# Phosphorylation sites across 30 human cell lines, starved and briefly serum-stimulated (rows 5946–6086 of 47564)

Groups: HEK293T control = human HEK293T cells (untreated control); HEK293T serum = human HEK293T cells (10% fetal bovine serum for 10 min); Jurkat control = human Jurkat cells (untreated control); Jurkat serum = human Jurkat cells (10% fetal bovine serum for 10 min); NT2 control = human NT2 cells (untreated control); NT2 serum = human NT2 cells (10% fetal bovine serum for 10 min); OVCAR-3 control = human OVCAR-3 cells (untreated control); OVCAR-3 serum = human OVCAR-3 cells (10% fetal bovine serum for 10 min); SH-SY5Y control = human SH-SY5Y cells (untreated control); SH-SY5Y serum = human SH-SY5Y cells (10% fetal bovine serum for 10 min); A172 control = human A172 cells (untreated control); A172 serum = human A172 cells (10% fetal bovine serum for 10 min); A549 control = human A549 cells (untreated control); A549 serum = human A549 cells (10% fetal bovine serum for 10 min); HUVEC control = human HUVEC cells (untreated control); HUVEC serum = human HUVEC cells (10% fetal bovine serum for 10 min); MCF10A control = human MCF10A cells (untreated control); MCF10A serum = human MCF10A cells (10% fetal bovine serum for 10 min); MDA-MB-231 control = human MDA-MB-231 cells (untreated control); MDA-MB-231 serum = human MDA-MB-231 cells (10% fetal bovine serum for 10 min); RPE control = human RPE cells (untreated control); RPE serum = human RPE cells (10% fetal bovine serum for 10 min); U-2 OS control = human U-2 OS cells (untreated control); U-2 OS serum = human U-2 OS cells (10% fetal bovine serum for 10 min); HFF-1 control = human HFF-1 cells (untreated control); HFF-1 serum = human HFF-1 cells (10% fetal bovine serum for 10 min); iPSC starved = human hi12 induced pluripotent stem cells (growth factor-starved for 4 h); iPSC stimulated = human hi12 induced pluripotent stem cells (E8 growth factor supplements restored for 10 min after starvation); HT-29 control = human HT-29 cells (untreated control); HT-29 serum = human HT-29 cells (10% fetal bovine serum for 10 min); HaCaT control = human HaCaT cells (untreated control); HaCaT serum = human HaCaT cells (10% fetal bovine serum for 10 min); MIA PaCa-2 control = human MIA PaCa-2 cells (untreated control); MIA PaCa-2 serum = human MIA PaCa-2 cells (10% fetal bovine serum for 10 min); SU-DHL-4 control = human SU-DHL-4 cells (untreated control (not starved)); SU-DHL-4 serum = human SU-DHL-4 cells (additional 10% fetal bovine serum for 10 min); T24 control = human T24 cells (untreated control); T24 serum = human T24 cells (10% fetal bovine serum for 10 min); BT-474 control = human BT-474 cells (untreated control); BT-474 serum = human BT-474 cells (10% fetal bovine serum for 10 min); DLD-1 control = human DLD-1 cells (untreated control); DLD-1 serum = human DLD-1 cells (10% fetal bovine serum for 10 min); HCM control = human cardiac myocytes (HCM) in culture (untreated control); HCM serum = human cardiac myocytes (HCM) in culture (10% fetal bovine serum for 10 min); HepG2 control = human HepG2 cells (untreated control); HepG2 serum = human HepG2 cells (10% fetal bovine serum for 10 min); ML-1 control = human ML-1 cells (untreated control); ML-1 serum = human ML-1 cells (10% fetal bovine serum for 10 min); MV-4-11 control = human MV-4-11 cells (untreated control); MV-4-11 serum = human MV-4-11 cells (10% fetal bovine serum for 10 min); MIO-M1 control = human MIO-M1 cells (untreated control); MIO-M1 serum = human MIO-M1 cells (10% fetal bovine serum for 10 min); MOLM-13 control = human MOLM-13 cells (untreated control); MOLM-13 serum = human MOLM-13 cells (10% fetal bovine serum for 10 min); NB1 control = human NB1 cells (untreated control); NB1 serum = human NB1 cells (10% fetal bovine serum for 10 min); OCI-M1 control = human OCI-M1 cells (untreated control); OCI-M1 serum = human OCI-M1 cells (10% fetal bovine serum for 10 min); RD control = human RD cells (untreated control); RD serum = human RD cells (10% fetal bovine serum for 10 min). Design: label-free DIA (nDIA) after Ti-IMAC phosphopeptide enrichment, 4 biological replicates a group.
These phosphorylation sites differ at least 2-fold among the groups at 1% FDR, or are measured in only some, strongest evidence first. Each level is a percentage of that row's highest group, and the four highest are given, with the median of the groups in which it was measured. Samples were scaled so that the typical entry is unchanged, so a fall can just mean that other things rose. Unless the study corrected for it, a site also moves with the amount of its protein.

| Gene | Residue | Protein id | Protein | Levels |
| --- | --- | --- | --- | --- |
| RASAL2 | T941 | Q9UJF2 | Ras GTPase-activating protein nGAP | ML-1 control (100), HCM control (80), HFF-1 control (71), MIO-M1 control (51), median of 32 (7) |
| MICALL2 | S712 | Q8IY33 | MICAL-like protein 2 | MIO-M1 control (100), HUVEC control (61), HT-29 control (58), RPE control (48), median of 60 (7) |
| MRTFA | S333 | Q969V6 | Myocardin-related transcription factor A | HFF-1 serum (100), ML-1 serum (75), U-2 OS serum (69), HFF-1 control (69), median of 32 (22) |
| TRIM56 | S469 | Q9BRZ2 | E3 ubiquitin-protein ligase TRIM56 | HFF-1 serum (100), MIO-M1 serum (67), ML-1 serum (60), HCM serum (56), median of 58 (11) |
| ZBTB37 | S310 | Q5TC79 | Zinc finger and BTB domain-containing protein 37 | BT-474 control (100), NB1 serum (80), NB1 control (79), HepG2 serum (73), median of 60 (9) |
| AKAP13 | S1489 | Q12802 | A-kinase anchor protein 13 | SU-DHL-4 control (100), SU-DHL-4 serum (93), HT-29 serum (65), HT-29 control (65), median of 54 (12) |
| TPR | T641 | P12270 | Nucleoprotein TPR | iPSC starved (100), iPSC stimulated (88), OCI-M1 serum (67), OCI-M1 control (62), median of 60 (21) |
| DDX20 | S500 | Q9UHI6 | Probable ATP-dependent RNA helicase DDX20 | U-2 OS serum (100), ML-1 serum (98), HepG2 serum (68), HCM serum (62), median of 60 (20) |
| RUNX1 | Y254 | Q01196 | Runt-related transcription factor 1 | Jurkat serum (100), U-2 OS control (56), MCF10A control (47), U-2 OS serum (36), median of 32 (6) |
| TNS1 | S867 | Q9HBL0 | Tensin-1 | HFF-1 serum (100), HCM serum (97), HCM control (66), HFF-1 control (58), median of 18 (26) |
| AEBP2 | S27 | Q6ZN18 | Zinc finger protein AEBP2 | NT2 control (100), NT2 serum (91), iPSC stimulated (83), U-2 OS control (70), median of 60 (22) |
| CUL9 | S1457 | Q8IWT3 | Cullin-9 | BT-474 control (100), NB1 control (97), BT-474 serum (97), NB1 serum (97), median of 60 (27) |
| TCF12 | S142 | Q99081 | Transcription factor 12 | SH-SY5Y serum (100), SH-SY5Y control (82), NB1 serum (77), NB1 control (54), median of 58 (9) |
| ZCCHC17 | S183 | Q9NP64 | Zinc finger CCHC domain-containing protein 17 | T24 serum (100), T24 control (81), SU-DHL-4 control (44), SU-DHL-4 serum (39), median of 40 (9) |
| TBC1D10A | S383 | Q9BXI6 | TBC1 domain family member 10A | ML-1 serum (100), Jurkat serum (87), MCF10A control (84), OCI-M1 control (81), median of 58 (31) |
| ACBD5 | S444 | Q5T8D3 | Acyl-CoA-binding domain-containing protein 5 | MCF10A control (100), MCF10A serum (82), MDA-MB-231 serum (57), ML-1 control (41), median of 60 (7) |
| EPHB3 | T993 | P54753 | Ephrin type-B receptor 3 | MIO-M1 control (100), BT-474 control (77), BT-474 serum (67), MIO-M1 serum (53), median of 18 (32) |
| RBBP4 | S146 | Q09028 | Histone-binding protein RBBP4 | SU-DHL-4 control (100), HEK293T serum (92), SU-DHL-4 serum (86), HEK293T control (78), median of 50 (17) |
| PLXNB2 | S1244 | O15031 | Plexin-B2 | RPE serum (100), HCM serum (58), ML-1 serum (34), MIO-M1 serum (34), median of 42 (4) |
| BEGAIN | S246 | Q9BUH8 | Brain-enriched guanylate kinase-associated protein | NB1 serum (100), NB1 control (89), HFF-1 control (61), MIA PaCa-2 serum (55), median of 50 (3) |
| ZC3H13 | S1366 | Q5T200 | Zinc finger CCCH domain-containing protein 13 | MV-4-11 control (100), MV-4-11 serum (88), MOLM-13 control (77), MOLM-13 serum (62), median of 58 (33) |
| TAF3 | S199 | Q5VWG9 | Transcription initiation factor TFIID subunit 3 | A549 serum (100), HepG2 serum (94), U-2 OS serum (78), A172 serum (76), median of 52 (29) |
| CCM2 | T239 | Q9BSQ5 | Cerebral cavernous malformations 2 protein | MV-4-11 serum (100), MV-4-11 control (92), HFF-1 serum (91), HCM control (82), median of 48 (30) |
| ARHGEF11 | S35 | O15085 | Rho guanine nucleotide exchange factor 11 | NB1 serum (100), HCM serum (70), HCM control (48), SH-SY5Y serum (40), median of 54 (11) |
| PDS5A | S1195 | Q29RF7 | Sister chromatid cohesion protein PDS5 homolog A | Jurkat serum (100), U-2 OS serum (73), U-2 OS control (69), Jurkat control (58), median of 54 (14) |
| ELL | S309 | P55199 | RNA polymerase II elongation factor ELL | MV-4-11 serum (100), MV-4-11 control (90), RD control (87), HepG2 serum (77), median of 44 (30) |
| ZSCAN25 | S267 | Q6NSZ9 | Zinc finger and SCAN domain-containing protein 25 | Jurkat serum (100), Jurkat control (88), NT2 serum (68), SH-SY5Y serum (45), median of 54 (8) |
| ZNF608 | S421 | Q9ULD9 | Zinc finger protein 608 | SU-DHL-4 serum (100), SU-DHL-4 control (82), U-2 OS serum (32), U-2 OS control (28), median of 26 (6) |
| BCAS3 | S838 | Q9H6U6 | BCAS3 microtubule associated cell migration factor | HepG2 serum (100), MV-4-11 serum (61), HepG2 control (58), MV-4-11 control (51), median of 56 (23) |
| AHNAK | S3294 | Q09666 | Neuroblast differentiation-associated protein AHNAK | HFF-1 control (100), MIO-M1 serum (89), HFF-1 serum (44), MDA-MB-231 serum (42), median of 44 (5) |
| TRAF2 | S11 | Q12933 | TNF receptor-associated factor 2 | HT-29 serum (100), HT-29 control (25), T24 serum (12), ML-1 serum (9), median of 52 (2) |
| NCOR1 | S70 | O75376 | Nuclear receptor corepressor 1 | MIO-M1 serum (100), SU-DHL-4 control (92), HCM serum (61), SU-DHL-4 serum (61), median of 58 (11) |
| SIPA1L2 | S148 | Q9P2F8 | Signal-induced proliferation-associated 1-like protein 2 | OVCAR-3 control (100), OVCAR-3 serum (90), NT2 serum (65), NT2 control (60), median of 44 (7) |
| TFPT | S249 | P0C1Z6 | TCF3 fusion partner | OVCAR-3 control (100), OVCAR-3 serum (87), A172 control (29), MOLM-13 serum (27), median of 60 (9) |
| CXADR | S359 | P78310 | Coxsackievirus and adenovirus receptor | NT2 control (100), iPSC starved (72), HepG2 control (68), iPSC stimulated (56), median of 44 (11) |
| HSF1 | S314 | Q00613 | Heat shock factor protein 1 | MIA PaCa-2 serum (100), MCF10A control (80), RPE control (72), HaCaT control (68), median of 48 (31) |
| PFKFB3 | S467 | Q16875 | 6-phosphofructo-2-kinase/fructose-2,6-bisphosphatase 3 | A549 serum (100), OCI-M1 serum (81), A549 control (77), Jurkat control (73), median of 40 (11) |
| BIN1 | T323 | O00499 | Myc box-dependent-interacting protein 1 | RD control (100), RD serum (77), DLD-1 serum (46), A172 serum (42), median of 38 (16) |
| USP54 | S603 | Q70EL1 | Ubiquitin carboxyl-terminal hydrolase 54 | OVCAR-3 serum (100), BT-474 serum (44), OVCAR-3 control (40), BT-474 control (30), median of 42 (4) |
| WNK3 | S1585 | Q9BYP7 | Serine/threonine-protein kinase WNK3 | NT2 control (100), NT2 serum (84), iPSC stimulated (47), iPSC starved (45), median of 28 (10) |
| YTHDC2 | S1183 | Q9H6S0 | 3'-5' RNA helicase YTHDC2 | SU-DHL-4 control (100), SU-DHL-4 serum (84), MCF10A control (55), MCF10A serum (53), median of 60 (11) |
| KIF13A | S1358 | Q9H1H9 | Kinesin-like protein KIF13A | HFF-1 control (100), HFF-1 serum (70), HCM control (44), ML-1 control (38), median of 32 (19) |
| TMUB1 | S98 | Q9BVT8 | Transmembrane and ubiquitin-like domain-containing protein 1 | Jurkat control (100), Jurkat serum (84), HT-29 serum (75), ML-1 serum (64), median of 56 (23) |
| RPRD2 | S928 | Q5VT52 | Regulation of nuclear pre-mRNA domain-containing protein 2 | SU-DHL-4 serum (100), HaCaT control (91), HEK293T control (83), SU-DHL-4 control (67), median of 34 (12) |
| KIF20B | S1740 | Q96Q89 | Kinesin-like protein KIF20B | iPSC stimulated (100), iPSC starved (92), DLD-1 control (63), OCI-M1 control (62), median of 58 (24) |
| FOSL2 | S83 | P15408 | Fos-related antigen 2 | HCM serum (100), MCF10A serum (96), DLD-1 serum (78), HaCaT serum (73), median of 44 (21) |
| VEPH1 | S430 | Q14D04 | Ventricular zone-expressed PH domain-containing protein homolog 1 | RPE serum (100), HUVEC serum (79), RPE control (77), HUVEC control (69), median of 22 (11) |
| RICTOR | T1103 | Q6R327 | Rapamycin-insensitive companion of mTOR | HCM control (100), ML-1 control (85), ML-1 serum (80), HCM serum (76), median of 56 (22) |
| RSF1 | S629 | Q96T23 | Remodeling and spacing factor 1 | OVCAR-3 serum (100), OVCAR-3 control (49), OCI-M1 serum (30), OCI-M1 control (24), median of 54 (5) |
| GRAMD1C | S241 | Q8IYS0 | Protein Aster-C | HCM control (100), HCM serum (66), HEK293T control (14), HT-29 control (11), median of 26 (3) |
| SGIP1 | S236 | Q9BQI5 | SH3-containing GRB2-like protein 3-interacting protein 1 | HFF-1 control (100), HFF-1 serum (84), HUVEC serum (37), RPE control (35), median of 20 (13) |
| KMT2A | S187 | Q03164 | Histone-lysine N-methyltransferase 2A | MCF10A serum (100), HEK293T control (97), MIA PaCa-2 serum (95), HEK293T serum (93), median of 38 (40) |
| BRPF3 | S17 | Q9ULD4 | Bromodomain and PHD finger-containing protein 3 | HEK293T control (100), NT2 control (96), Jurkat control (93), HT-29 serum (79), median of 58 (22) |
| RIN1 | Y36 | Q13671 | Ras and Rab interactor 1 | MDA-MB-231 serum (100), HCM serum (87), RPE serum (84), RPE control (72), median of 28 (26) |
| DNAJC19 | S70 | Q96DA6 | Mitochondrial import inner membrane translocase subunit TIM14 | NT2 control (100), HepG2 control (97), HepG2 serum (91), MIO-M1 control (89), median of 58 (48) |
| SARG | S185 | Q9BW04 | Specifically androgen-regulated gene protein | MCF10A serum (100), MCF10A control (96), HaCaT control (44), HaCaT serum (38), median of 26 (4) |
| AGPS | T74 | O00116 | Alkyldihydroxyacetonephosphate synthase, peroxisomal | NB1 control (100), NB1 serum (97), SH-SY5Y control (56), SH-SY5Y serum (54), median of 48 (7) |
| FOXO3 | S294 | O43524 | Forkhead box protein O3 | NB1 serum (100), BT-474 serum (84), NB1 control (76), HT-29 serum (72), median of 60 (19) |
| LASP1 | S99 | Q14847 | LIM and SH3 domain protein 1 | BT-474 control (100), BT-474 serum (57), HCM control (56), HFF-1 control (37), median of 36 (5) |
| FYTTD1 | S61 | Q96QD9 | UAP56-interacting factor | OCI-M1 control (100), OCI-M1 serum (92), iPSC stimulated (35), iPSC starved (28), median of 50 (2) |
| SPECC1 | S218 | Q5M775 | Cytospin-B | A549 control (100), MV-4-11 serum (99), A172 serum (91), MV-4-11 control (91), median of 44 (10) |
| RITA1 | S248 | Q96K30 | RBPJ-interacting and tubulin-associated protein 1 | RPE serum (100), BT-474 control (82), HEK293T control (74), RPE control (64), median of 60 (28) |
| CDC42BPG | S480 | Q6DT37 | Serine/threonine-protein kinase MRCK gamma | BT-474 control (100), BT-474 serum (81), DLD-1 control (18), OVCAR-3 control (17), median of 24 (3) |
| SPIRE1 | T509 | Q08AE8 | Protein spire homolog 1 | HCM control (100), HUVEC control (89), HFF-1 control (88), RPE control (77), median of 42 (19) |
| NUP35 | S22 | Q8NFH5 | Nucleoporin NUP35 | MCF10A serum (100), MV-4-11 serum (75), Jurkat control (72), MV-4-11 control (70), median of 52 (34) |
| MIDEAS | S923 | Q6PJG2 | Mitotic deacetylase-associated SANT domain protein | SU-DHL-4 control (100), HaCaT control (93), SU-DHL-4 serum (89), HaCaT serum (81), median of 60 (16) |
| VPS26B | S304 | Q4G0F5 | Vacuolar protein sorting-associated protein 26B | MIA PaCa-2 serum (100), NB1 serum (61), Jurkat control (53), MIA PaCa-2 control (53), median of 56 (7) |
| ATAD5 | S602 | Q96QE3 | ATPase family AAA domain-containing protein 5 | DLD-1 serum (100), T24 serum (73), U-2 OS serum (57), OVCAR-3 serum (50), median of 42 (9) |
| FRY | S1936 | Q5TBA9 | Protein furry homolog | HFF-1 control (100), HT-29 control (85), HT-29 serum (83), HFF-1 serum (56), median of 46 (4) |
| KIFC1 | S26 | Q9BW19 | Kinesin-like protein KIFC1 | MIO-M1 serum (100), U-2 OS serum (70), HEK293T control (59), HEK293T serum (49), median of 54 (5) |
| CBFA2T2 | S577 | O43439 | Protein CBFA2T2 | SH-SY5Y control (100), SH-SY5Y serum (98), NB1 control (87), NB1 serum (85), median of 58 (10) |
| ZNF589 | S190 | Q86UQ0 | Zinc finger protein 589 | iPSC stimulated (100), iPSC starved (91), OCI-M1 control (11), OCI-M1 serum (11), median of 32 (3) |
| SH2D3C | S343 | Q8N5H7 | SH2 domain-containing protein 3C | HUVEC control (100), HUVEC serum (93), SU-DHL-4 control (36), MV-4-11 control (33), median of 20 (2) |
| AHNAK | S5577 | Q09666 | Neuroblast differentiation-associated protein AHNAK | HFF-1 control (100), HCM control (70), HaCaT control (64), MIO-M1 control (54), median of 46 (12) |
| RIN1 | S333 | Q13671 | Ras and Rab interactor 1 | HFF-1 control (100), HaCaT control (93), RPE control (90), HaCaT serum (89), median of 50 (11) |
| ITGB4 | T1530 | P16144 | Integrin beta-4 | MCF10A control (100), HaCaT control (96), HaCaT serum (95), MCF10A serum (77), median of 24 (12) |
| CIP2A | S904 | Q8TCG1 | Protein CIP2A | SH-SY5Y control (100), SH-SY5Y serum (94), OCI-M1 control (78), OCI-M1 serum (60), median of 32 (15) |
| TFRC | Y20 | P02786 | Transferrin receptor protein 1 | MOLM-13 control (100), MOLM-13 serum (88), HCM serum (60), HCM control (51), median of 46 (3) |
| LUZP1 | S690 | Q86V48 | Leucine zipper protein 1 | iPSC stimulated (100), iPSC starved (98), T24 control (70), MDA-MB-231 serum (36), median of 38 (15) |
| ZNF326 | S56 | Q5BKZ1 | DBIRD complex subunit ZNF326 | MV-4-11 serum (100), MV-4-11 control (98), MOLM-13 control (12), T24 serum (10), median of 40 (1) |
| RAF1 | S296 | P04049 | RAF proto-oncogene serine/threonine-protein kinase | A172 control (100), HFF-1 control (83), RPE control (74), A172 serum (73), median of 58 (24) |
| TAF6 | S634 | P49848 | Transcription initiation factor TFIID subunit 6 | HT-29 control (100), HT-29 serum (85), SH-SY5Y control (76), HepG2 control (74), median of 58 (34) |
| NHSL1 | S1276 | Q5SYE7 | NHS-like protein 1 | MCF10A serum (100), iPSC starved (64), HepG2 serum (48), HUVEC serum (47), median of 48 (14) |
| KDM3A | S325 | Q9Y4C1 | Lysine-specific demethylase 3A | MV-4-11 serum (100), MV-4-11 control (99), NT2 control (81), OCI-M1 control (75), median of 60 (13) |
| FLNA | S2327 | P21333 | Filamin-A | HUVEC serum (100), HUVEC control (92), A172 serum (85), MIO-M1 serum (83), median of 60 (28) |
| ESPNL | S786 | Q6ZVH7 | Espin-like protein | HEK293T control (100), HEK293T serum (91), SU-DHL-4 control (90), SU-DHL-4 serum (74), median of 22 (3) |
| EXOSC9 | S306 | Q06265 | Exosome complex component RRP45 | MIA PaCa-2 serum (100), Jurkat control (93), MIA PaCa-2 control (85), T24 serum (67), median of 54 (7) |
| SIPA1L1 | S1412 | O43166 | Signal-induced proliferation-associated 1-like protein 1 | HFF-1 serum (100), HFF-1 control (86), HCM control (79), OVCAR-3 serum (57), median of 46 (16) |
| OSBPL10 | S209 | Q9BXB5 | Oxysterol-binding protein-related protein 10 | ML-1 serum (100), MCF10A serum (82), OVCAR-3 serum (82), U-2 OS serum (66), median of 46 (11) |
| SLC9A1 | S703 | P19634 | Sodium/hydrogen exchanger 1 | HFF-1 serum (100), MCF10A serum (94), HaCaT serum (65), MCF10A control (63), median of 60 (13) |
| LEMD3 | T365 | Q9Y2U8 | Inner nuclear membrane protein Man1 | MCF10A serum (100), MCF10A control (68), OVCAR-3 control (20), MIO-M1 serum (20), median of 52 (4) |
| AFDN | S1774 | P55196 | Afadin | HT-29 serum (100), HT-29 control (71), HCM serum (64), HepG2 control (43), median of 50 (5) |
| TRAPPC8 | S237 | Q9Y2L5 | Trafficking protein particle complex subunit 8 | SU-DHL-4 serum (100), SU-DHL-4 control (66), iPSC stimulated (47), iPSC starved (45), median of 48 (5) |
| PPFIA3 | T718 | O75145 | Liprin-alpha-3 | NB1 serum (100), NB1 control (87), SH-SY5Y serum (58), SH-SY5Y control (41), median of 40 (8) |
| NEO1 | S1178 | Q92859 | Neogenin | OCI-M1 serum (100), OCI-M1 control (92), NB1 serum (25), NB1 control (19), median of 36 (3) |
| NSFL1C | S272 | Q9UNZ2 | NSFL1 cofactor p47 | OCI-M1 serum (100), OCI-M1 control (98), HaCaT control (95), T24 control (85), median of 60 (31) |
| BHLHE40 | S383 | O14503 | Class E basic helix-loop-helix protein 40 | MCF10A control (100), MCF10A serum (76), A172 control (46), A172 serum (41), median of 46 (10) |
| ZMYND8 | T541 | Q9ULU4 | MYND-type zinc finger-containing chromatin reader ZMYND8 | iPSC stimulated (100), iPSC starved (100), NT2 control (68), NT2 serum (56), median of 52 (12) |
| SNAP29 | S77 | O95721 | Synaptosomal-associated protein 29 | HFF-1 control (100), HCM control (25), BT-474 control (25), HEK293T control (24), median of 42 (6) |
| TUBA1B | T73 | P68363 | Tubulin alpha-1B chain | MOLM-13 serum (100), MOLM-13 control (97), OCI-M1 serum (68), OCI-M1 control (61), median of 50 (4) |
| TICRR | S1750 | Q7Z2Z1 | Treslin | Jurkat serum (100), Jurkat control (67), MOLM-13 control (54), U-2 OS serum (53), median of 58 (20) |
| PRUNE2 | S2211 | Q8WUY3 | Protein prune homolog 2 | NB1 control (100), HCM control (93), NB1 serum (92), HCM serum (90), median of 26 (14) |
| ESCO1 | S200 | Q5FWF5 | N-acetyltransferase ESCO1 | BT-474 control (100), BT-474 serum (86), OCI-M1 serum (75), iPSC starved (70), median of 58 (13) |
| BATF3 | S31 | Q9NR55 | Basic leucine zipper transcriptional factor ATF-like 3 | Jurkat serum (100), Jurkat control (88), A549 control (35), A549 serum (33), median of 42 (11) |
| CAMSAP2 | S522 | Q08AD1 | Calmodulin-regulated spectrin-associated protein 2 | NB1 control (100), NB1 serum (85), SH-SY5Y control (53), SH-SY5Y serum (50), median of 48 (13) |
| VASP | S258 | P50552 | Vasodilator-stimulated phosphoprotein | MV-4-11 control (100), MV-4-11 serum (91), OCI-M1 control (50), iPSC starved (44), median of 44 (13) |
| ANKRD34B | S432 | A5PLL1 | Ankyrin repeat domain-containing protein 34B | OVCAR-3 control (100), OVCAR-3 serum (92), ML-1 control (1), ML-1 serum (<1), median of 14 (<1) |
| ARHGEF28 | S535 | Q8N1W1 | Rho guanine nucleotide exchange factor 28 | MDA-MB-231 serum (100), HFF-1 serum (92), A549 serum (92), MCF10A serum (86), median of 42 (14) |
| DLG5 | S864 | Q8TDM6 | Disks large homolog 5 | RPE control (100), HFF-1 control (59), NB1 control (49), HaCaT control (46), median of 50 (17) |
| PRUNE2 | S597 | Q8WUY3 | Protein prune homolog 2 | NB1 control (100), NB1 serum (89), MIO-M1 control (47), MIO-M1 serum (38), median of 26 (7) |
| MAP2 | S1653 | P11137 | Microtubule-associated protein 2 | RD control (100), RD serum (89), SH-SY5Y control (77), SH-SY5Y serum (76), median of 52 (8) |
| CHD8 | T278 | Q9HCK8 | Chromodomain-helicase-DNA-binding protein 8 | BT-474 serum (100), iPSC stimulated (60), OCI-M1 serum (57), iPSC starved (55), median of 46 (23) |
| RASSF8 | S387 | Q8NHQ8 | Ras association domain-containing protein 8 | HCM control (100), HCM serum (87), HFF-1 control (76), T24 control (52), median of 42 (16) |
| RIPK4 | S438 | P57078 | Receptor-interacting serine/threonine-protein kinase 4 | HepG2 control (100), HepG2 serum (100), A549 serum (93), A549 control (85), median of 28 (37) |
| USP14 | T52 | P54578 | Ubiquitin carboxyl-terminal hydrolase 14 | SU-DHL-4 control (100), HCM serum (94), HCM control (78), MOLM-13 serum (59), median of 56 (9) |
| ELF2 | S107 | Q15723 | ETS-related transcription factor Elf-2 | OCI-M1 control (100), OCI-M1 serum (95), MV-4-11 serum (81), MV-4-11 control (79), median of 56 (21) |
| NES | T315 | P48681 | Nestin | RD control (100), RD serum (80), iPSC starved (60), iPSC stimulated (57), median of 24 (10) |
| TBC1D2B | S155 | Q9UPU7 | TBC1 domain family member 2B | HFF-1 control (100), HFF-1 serum (94), HCM serum (70), HCM control (68), median of 54 (26) |
| HERC1 | S1428 | Q15751 | Probable E3 ubiquitin-protein ligase HERC1 | SU-DHL-4 serum (100), SU-DHL-4 control (97), ML-1 control (75), ML-1 serum (69), median of 56 (25) |
| IWS1 | S235 and/or S237 and/or S263 | Q96ST2 | Protein IWS1 homolog | MIA PaCa-2 control (100), Jurkat control (89), Jurkat serum (88), U-2 OS serum (87), median of 58 (21) |
| AHNAK | S3031 | Q09666 | Neuroblast differentiation-associated protein AHNAK | HFF-1 serum (100), HFF-1 control (83), MIO-M1 serum (66), OVCAR-3 control (51), median of 32 (3) |
| STK11IP | S777 | Q8N1F8 | Serine/threonine-protein kinase 11-interacting protein | MV-4-11 control (100), MV-4-11 serum (91), SU-DHL-4 serum (89), SU-DHL-4 control (81), median of 60 (10) |
| PLEKHG2 | S1168 | Q9H7P9 | Pleckstrin homology domain-containing family G member 2 | OVCAR-3 control (100), OVCAR-3 serum (50), SH-SY5Y control (15), HT-29 control (15), median of 34 (8) |
| OSBPL10 | S507 | Q9BXB5 | Oxysterol-binding protein-related protein 10 | OVCAR-3 control (100), U-2 OS control (99), OVCAR-3 serum (90), U-2 OS serum (80), median of 50 (36) |
| INPPL1 | S1194 | O15357 | Phosphatidylinositol 3,4,5-trisphosphate 5-phosphatase 2 | OVCAR-3 serum (100), OVCAR-3 control (60), HUVEC serum (60), ML-1 serum (58), median of 54 (13) |
| POLR2B | S75 | P30876 | DNA-directed RNA polymerase II subunit RPB2 | OCI-M1 control (100), SU-DHL-4 serum (84), OCI-M1 serum (82), U-2 OS control (49), median of 40 (9) |
| SLCO4C1 | S16 | Q6ZQN7 | Solute carrier organic anion transporter family member 4C1 | HepG2 serum (100), HepG2 control (99), OCI-M1 control (76), OCI-M1 serum (70), median of 20 (14) |
| ARHGAP22 | T424 | Q7Z5H3 | Rho GTPase-activating protein 22 | HCM control (100), HCM serum (75), RPE control (40), HFF-1 control (21), median of 24 (4) |
| HOXB4 | S90 | P17483 | Homeobox protein Hox-B4 | OCI-M1 control (100), OCI-M1 serum (98), Jurkat control (71), T24 control (68), median of 24 (11) |
| PGM2 | T59 | Q96G03 | Phosphopentomutase | HCM control (100), ML-1 serum (90), HCM serum (88), ML-1 control (87), median of 40 (18) |
| SH3PXD2A | S1038 | Q5TCZ1 | SH3 and PX domain-containing protein 2A | HFF-1 serum (100), HFF-1 control (55), MCF10A serum (39), HCM serum (34), median of 48 (8) |
| YLPM1 | S1100 | P49750 | YLP motif-containing protein 1 | MV-4-11 control (100), MV-4-11 serum (88), U-2 OS control (36), U-2 OS serum (31), median of 58 (9) |
| FLNA | S1835 | P21333 | Filamin-A | HUVEC serum (100), HUVEC control (48), MIO-M1 serum (20), HFF-1 control (12), median of 24 (5) |
| DNMBP | S684 | Q6XZF7 | Dynamin-binding protein | HCM control (100), HCM serum (63), ML-1 control (40), RPE control (27), median of 38 (7) |
| EPN1 | S420 | Q9Y6I3 | Epsin-1 | HFF-1 control (100), HUVEC control (71), A172 control (65), MCF10A control (64), median of 18 (40) |
| POM121C | S2 | A8CG34 | Nuclear envelope pore membrane protein POM 121C | MOLM-13 serum (100), HEK293T control (97), MOLM-13 control (93), SH-SY5Y control (64), median of 56 (18) |
| USP31 | S169 | Q70CQ4 | Ubiquitin carboxyl-terminal hydrolase 31 | NB1 control (100), NB1 serum (93), ML-1 control (71), ML-1 serum (71), median of 52 (12) |
| HS1BP3 | S3 | Q53T59 | HCLS1-binding protein 3 | HCM serum (100), HCM control (97), NB1 serum (95), HUVEC control (88), median of 58 (32) |
| TRIO | S2455 | O75962 | Triple functional domain protein | NB1 serum (100), NB1 control (82), A172 serum (80), HCM serum (60), median of 54 (16) |
| AHNAK | S1856 | Q09666 | Neuroblast differentiation-associated protein AHNAK | MIO-M1 serum (100), HFF-1 serum (94), HFF-1 control (85), HCM serum (77), median of 54 (16) |
| SMARCA4 | S312 | P51532 | SWI/SNF-related matrix-associated actin-dependent regulator of chromatin subfamily A member 4 | SH-SY5Y control (100), SU-DHL-4 control (39), SU-DHL-4 serum (38), SH-SY5Y serum (37), median of 46 (3) |